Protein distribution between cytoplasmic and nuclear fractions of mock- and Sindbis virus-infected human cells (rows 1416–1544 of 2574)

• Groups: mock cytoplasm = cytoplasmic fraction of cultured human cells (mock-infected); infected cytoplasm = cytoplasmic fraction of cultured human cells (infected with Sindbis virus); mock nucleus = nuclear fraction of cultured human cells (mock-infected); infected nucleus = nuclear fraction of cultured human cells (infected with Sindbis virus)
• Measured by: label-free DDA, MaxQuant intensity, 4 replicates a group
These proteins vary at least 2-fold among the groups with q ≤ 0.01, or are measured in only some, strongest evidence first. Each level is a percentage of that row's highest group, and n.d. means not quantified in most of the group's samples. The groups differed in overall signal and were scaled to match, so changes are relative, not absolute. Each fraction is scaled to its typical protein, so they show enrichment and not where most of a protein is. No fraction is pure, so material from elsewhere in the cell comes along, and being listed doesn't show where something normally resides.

MCCC2: mock cytoplasm = 100, infected cytoplasm = 81, mock nucleus = 9, infected nucleus = 7; PGRMC1: mock cytoplasm = 100, infected cytoplasm = 83, mock nucleus = 23, infected nucleus = 13; SCFD1: mock cytoplasm = 76, infected cytoplasm = 100, mock nucleus = 18, infected nucleus = 8; AK1: mock cytoplasm = 93, infected cytoplasm = 100, mock nucleus = 12, infected nucleus = n.d.; OGT: mock cytoplasm = 46, infected cytoplasm = 17, mock nucleus = 100, infected nucleus = 59; DCTN2: mock cytoplasm = 97, infected cytoplasm = 100, mock nucleus = 16, infected nucleus = 9; CCDC59: mock cytoplasm = 6, infected cytoplasm = n.d., mock nucleus = 100, infected nucleus = 26; RAB3GAP1: mock cytoplasm = 88, infected cytoplasm = 100, mock nucleus = 9, infected nucleus = 10; CTR9: mock cytoplasm = 15, infected cytoplasm = 14, mock nucleus = 100, infected nucleus = 21; RNH1: mock cytoplasm = 84, infected cytoplasm = 100, mock nucleus = 14, infected nucleus = 20; CYP51A1: mock cytoplasm = 100, infected cytoplasm = 39, mock nucleus = 8, infected nucleus = n.d.; TES: mock cytoplasm = 100, infected cytoplasm = 80, mock nucleus = 13, infected nucleus = 24; POLE: mock cytoplasm = 45, infected cytoplasm = 13, mock nucleus = 100, infected nucleus = 75; THUMPD1: mock cytoplasm = 73, infected cytoplasm = 100, mock nucleus = 10, infected nucleus = n.d.; HNRNPLL: mock cytoplasm = 14, infected cytoplasm = 25, mock nucleus = 100, infected nucleus = 25; PPAT: mock cytoplasm = 82, infected cytoplasm = 100, mock nucleus = 7, infected nucleus = 4.
LAMTOR5: mock cytoplasm = 31, infected cytoplasm = 6, mock nucleus = 56, infected nucleus = 100; BOLA2: mock cytoplasm = 100, infected cytoplasm = 100, mock nucleus = 20, infected nucleus = 15; RMDN3: mock cytoplasm = 5, infected cytoplasm = 41, mock nucleus = 100, infected nucleus = 89; DNM2: mock cytoplasm = 81, infected cytoplasm = 100, mock nucleus = 31, infected nucleus = 11; NOM1: mock cytoplasm = 17, infected cytoplasm = 8, mock nucleus = 100, infected nucleus = 68; TXNDC12: mock cytoplasm = 100, infected cytoplasm = 92, mock nucleus = 7, infected nucleus = 12; ARMT1: mock cytoplasm = 62, infected cytoplasm = 100, mock nucleus = n.d., infected nucleus = 10; KPNA2: mock cytoplasm = 29, infected cytoplasm = 20, mock nucleus = 100, infected nucleus = 74; RELA: mock cytoplasm = 100, infected cytoplasm = 96, mock nucleus = 11, infected nucleus = 55; TERF2IP: mock cytoplasm = 30, infected cytoplasm = 15, mock nucleus = 100, infected nucleus = 72; HDHD2: mock cytoplasm = 82, infected cytoplasm = 100, mock nucleus = n.d., infected nucleus = 8; DHFR: mock cytoplasm = 100, infected cytoplasm = 69, mock nucleus = 11, infected nucleus = 12; RACK1: mock cytoplasm = 26, infected cytoplasm = 36, mock nucleus = 74, infected nucleus = 100; VPS26A: mock cytoplasm = 73, infected cytoplasm = 100, mock nucleus = 13, infected nucleus = 8; NUDT5: mock cytoplasm = 91, infected cytoplasm = 100, mock nucleus = 19, infected nucleus = 19; NCSTN: mock cytoplasm = 99, infected cytoplasm = 100, mock nucleus = 18, infected nucleus = 13.
PALS2: mock cytoplasm = 20, infected cytoplasm = 26, mock nucleus = 100, infected nucleus = 79; RBM12: mock cytoplasm = 67, infected cytoplasm = 100, mock nucleus = 9, infected nucleus = 10; SEC22B: mock cytoplasm = 95, infected cytoplasm = 100, mock nucleus = 26, infected nucleus = 15; CDKN2AIP: mock cytoplasm = 13, infected cytoplasm = 17, mock nucleus = 100, infected nucleus = 58; PPP2R5D: mock cytoplasm = 100, infected cytoplasm = 94, mock nucleus = 34, infected nucleus = 16; VAT1: mock cytoplasm = 100, infected cytoplasm = 100, mock nucleus = 12, infected nucleus = 9; RPLP2: mock cytoplasm = 24, infected cytoplasm = 34, mock nucleus = 77, infected nucleus = 100; CLPP: mock cytoplasm = 100, infected cytoplasm = 89, mock nucleus = 12, infected nucleus = 22; PSMC3: mock cytoplasm = 80, infected cytoplasm = 100, mock nucleus = 22, infected nucleus = 16; ATP1A1: mock cytoplasm = 92, infected cytoplasm = 100, mock nucleus = 22, infected nucleus = 17; CHMP4B: mock cytoplasm = 100, infected cytoplasm = 85, mock nucleus = 30, infected nucleus = 19; MBD2: mock cytoplasm = 9, infected cytoplasm = 7, mock nucleus = 84, infected nucleus = 100; FAM114A2: mock cytoplasm = 100, infected cytoplasm = 99, mock nucleus = 11, infected nucleus = n.d.; ZNF207: mock cytoplasm = 23, infected cytoplasm = 33, mock nucleus = 100, infected nucleus = 86; DUS3L: mock cytoplasm = 72, infected cytoplasm = 100, mock nucleus = 4, infected nucleus = n.d.; HSP90AB1: mock cytoplasm = 92, infected cytoplasm = 100, mock nucleus = 23, infected nucleus = 19.
VPS35: mock cytoplasm = 88, infected cytoplasm = 100, mock nucleus = 14, infected nucleus = 17; VDAC1: mock cytoplasm = 20, infected cytoplasm = 28, mock nucleus = 100, infected nucleus = 56; ENY2: mock cytoplasm = 32, infected cytoplasm = 13, mock nucleus = 100, infected nucleus = 93; PPIE: mock cytoplasm = 10, infected cytoplasm = 24, mock nucleus = 100, infected nucleus = 59; AURKA: mock cytoplasm = 7, infected cytoplasm = n.d., mock nucleus = 100, infected nucleus = 11; ARF1/ARF3: mock cytoplasm = 86, infected cytoplasm = 100, mock nucleus = 21, infected nucleus = 26; CTNND1: mock cytoplasm = 23, infected cytoplasm = 24, mock nucleus = 100, infected nucleus = 77; ATP5PB: mock cytoplasm = 100, infected cytoplasm = 100, mock nucleus = 14, infected nucleus = 14; RAB10: mock cytoplasm = 98, infected cytoplasm = 100, mock nucleus = 17, infected nucleus = 9; CZIB: mock cytoplasm = 83, infected cytoplasm = 100, mock nucleus = 15, infected nucleus = 37; HAT1: mock cytoplasm = 100, infected cytoplasm = 98, mock nucleus = 23, infected nucleus = 7; CTBP1: mock cytoplasm = 18, infected cytoplasm = 27, mock nucleus = 88, infected nucleus = 100; HGS: mock cytoplasm = 69, infected cytoplasm = 100, mock nucleus = n.d., infected nucleus = 9; ACTN4: mock cytoplasm = 28, infected cytoplasm = 29, mock nucleus = 35, infected nucleus = 100; CHORDC1: mock cytoplasm = 94, infected cytoplasm = 100, mock nucleus = 12, infected nucleus = 8; TRMT1L: mock cytoplasm = 19, infected cytoplasm = 21, mock nucleus = 100, infected nucleus = 36.
NAA50: mock cytoplasm = 100, infected cytoplasm = 96, mock nucleus = 31, infected nucleus = 15; LIG1: mock cytoplasm = 100, infected cytoplasm = 92, mock nucleus = 12, infected nucleus = 13; TST: mock cytoplasm = 100, infected cytoplasm = 79, mock nucleus = 9, infected nucleus = n.d.; ATPAF1: mock cytoplasm = 100, infected cytoplasm = 54, mock nucleus = 33, infected nucleus = 3; AGFG1: mock cytoplasm = 100, infected cytoplasm = 85, mock nucleus = 14, infected nucleus = 13; GSK3A: mock cytoplasm = 76, infected cytoplasm = 100, mock nucleus = 28, infected nucleus = 9; PSMD14: mock cytoplasm = 78, infected cytoplasm = 100, mock nucleus = 18, infected nucleus = 17; TMED9: mock cytoplasm = 100, infected cytoplasm = 98, mock nucleus = 30, infected nucleus = 19; HSD17B4: mock cytoplasm = 95, infected cytoplasm = 100, mock nucleus = 22, infected nucleus = 16; BCAP31: mock cytoplasm = 100, infected cytoplasm = 95, mock nucleus = 38, infected nucleus = 17; SRPK1: mock cytoplasm = 23, infected cytoplasm = 29, mock nucleus = 100, infected nucleus = 67; IMMT: mock cytoplasm = 18, infected cytoplasm = 26, mock nucleus = 100, infected nucleus = 53; PSMD12: mock cytoplasm = 93, infected cytoplasm = 100, mock nucleus = 20, infected nucleus = 19; TBL2: mock cytoplasm = 21, infected cytoplasm = 15, mock nucleus = 77, infected nucleus = 100; NUTF2: mock cytoplasm = 80, infected cytoplasm = 100, mock nucleus = 18, infected nucleus = 20; ADPGK: mock cytoplasm = 86, infected cytoplasm = 100, mock nucleus = 10, infected nucleus = n.d..
ATP5MG: mock cytoplasm = 100, infected cytoplasm = 81, mock nucleus = 10, infected nucleus = 8; CLIC1: mock cytoplasm = 95, infected cytoplasm = 100, mock nucleus = 15, infected nucleus = 25; ORC5: mock cytoplasm = 13, infected cytoplasm = 10, mock nucleus = 50, infected nucleus = 100; CLNS1A: mock cytoplasm = 100, infected cytoplasm = 98, mock nucleus = 21, infected nucleus = 24; PDCD10: mock cytoplasm = 89, infected cytoplasm = 100, mock nucleus = 14, infected nucleus = 12; OGFR: mock cytoplasm = 100, infected cytoplasm = 95, mock nucleus = 12, infected nucleus = 56; ESYT1: mock cytoplasm = 44, infected cytoplasm = 56, mock nucleus = 100, infected nucleus = 12; HCFC1: mock cytoplasm = 31, infected cytoplasm = 16, mock nucleus = 94, infected nucleus = 100; GLMN: mock cytoplasm = 75, infected cytoplasm = 100, mock nucleus = 11, infected nucleus = 5; ERCC3: mock cytoplasm = 10, infected cytoplasm = 8, mock nucleus = 79, infected nucleus = 100; RAB11B: mock cytoplasm = 100, infected cytoplasm = 93, mock nucleus = 12, infected nucleus = 12; CDC37: mock cytoplasm = 90, infected cytoplasm = 100, mock nucleus = 21, infected nucleus = 17; SMARCAD1: mock cytoplasm = 95, infected cytoplasm = 100, mock nucleus = 10, infected nucleus = n.d.; SAMHD1: mock cytoplasm = 83, infected cytoplasm = 100, mock nucleus = 10, infected nucleus = n.d.; ACSL3: mock cytoplasm = 100, infected cytoplasm = 78, mock nucleus = 8, infected nucleus = 21; VPS25: mock cytoplasm = 100, infected cytoplasm = 85, mock nucleus = 5, infected nucleus = 5.
OCLN: mock cytoplasm = 20, infected cytoplasm = 12, mock nucleus = 100, infected nucleus = 56; ITGB1: mock cytoplasm = 100, infected cytoplasm = 90, mock nucleus = 16, infected nucleus = 16; ATP5PD: mock cytoplasm = 97, infected cytoplasm = 100, mock nucleus = 14, infected nucleus = 9; SLIT2: mock cytoplasm = 8, infected cytoplasm = n.d., mock nucleus = 100, infected nucleus = n.d.; PURA: mock cytoplasm = 15, infected cytoplasm = 17, mock nucleus = 49, infected nucleus = 100; PFDN5: mock cytoplasm = 100, infected cytoplasm = 94, mock nucleus = 15, infected nucleus = 14; TBCB: mock cytoplasm = 100, infected cytoplasm = 93, mock nucleus = 20, infected nucleus = 18; PTGES3: mock cytoplasm = 76, infected cytoplasm = 100, mock nucleus = 11, infected nucleus = 13; OPA1: mock cytoplasm = 100, infected cytoplasm = 71, mock nucleus = 11, infected nucleus = 14; GGH: mock cytoplasm = 100, infected cytoplasm = 57, mock nucleus = 18, infected nucleus = 9; FKBP15: mock cytoplasm = 9, infected cytoplasm = 20, mock nucleus = 100, infected nucleus = n.d.; CDK4: mock cytoplasm = 100, infected cytoplasm = 64, mock nucleus = 10, infected nucleus = n.d.; STEEP1: mock cytoplasm = 22, infected cytoplasm = 11, mock nucleus = 100, infected nucleus = 34; TRAPPC3: mock cytoplasm = 100, infected cytoplasm = 98, mock nucleus = n.d., infected nucleus = 12; COPE: mock cytoplasm = 97, infected cytoplasm = 100, mock nucleus = 13, infected nucleus = 10; DHCR7: mock cytoplasm = 47, infected cytoplasm = 100, mock nucleus = 11, infected nucleus = 7.
HSPA9: mock cytoplasm = 100, infected cytoplasm = 97, mock nucleus = 32, infected nucleus = 18; RPL22: mock cytoplasm = 22, infected cytoplasm = 29, mock nucleus = 100, infected nucleus = 92; RTCA: mock cytoplasm = 77, infected cytoplasm = 100, mock nucleus = n.d., infected nucleus = 12; INTS3: mock cytoplasm = 9, infected cytoplasm = 7, mock nucleus = 100, infected nucleus = 15; NDUFA13: mock cytoplasm = 100, infected cytoplasm = 54, mock nucleus = 50, infected nucleus = 12; PDS5A: mock cytoplasm = 28, infected cytoplasm = 27, mock nucleus = 100, infected nucleus = 88; PPP2R1B: mock cytoplasm = 100, infected cytoplasm = 89, mock nucleus = 25, infected nucleus = 7; CMAS: mock cytoplasm = 14, infected cytoplasm = 16, mock nucleus = 99, infected nucleus = 100; INTS14: mock cytoplasm = 19, infected cytoplasm = 6, mock nucleus = 100, infected nucleus = 16; FKBP1A: mock cytoplasm = 76, infected cytoplasm = 100, mock nucleus = 20, infected nucleus = 15; ARF4: mock cytoplasm = 56, infected cytoplasm = 100, mock nucleus = 21, infected nucleus = 5; GPSM1: mock cytoplasm = 100, infected cytoplasm = 75, mock nucleus = 7, infected nucleus = 8; EFL1: mock cytoplasm = 82, infected cytoplasm = 100, mock nucleus = 16, infected nucleus = 6; AARS2: mock cytoplasm = 100, infected cytoplasm = 83, mock nucleus = 16, infected nucleus = 20; CAAP1: mock cytoplasm = 11, infected cytoplasm = 9, mock nucleus = 95, infected nucleus = 100; BTAF1: mock cytoplasm = 55, infected cytoplasm = 100, mock nucleus = n.d., infected nucleus = 10.
CKAP4: mock cytoplasm = 30, infected cytoplasm = 24, mock nucleus = 92, infected nucleus = 100.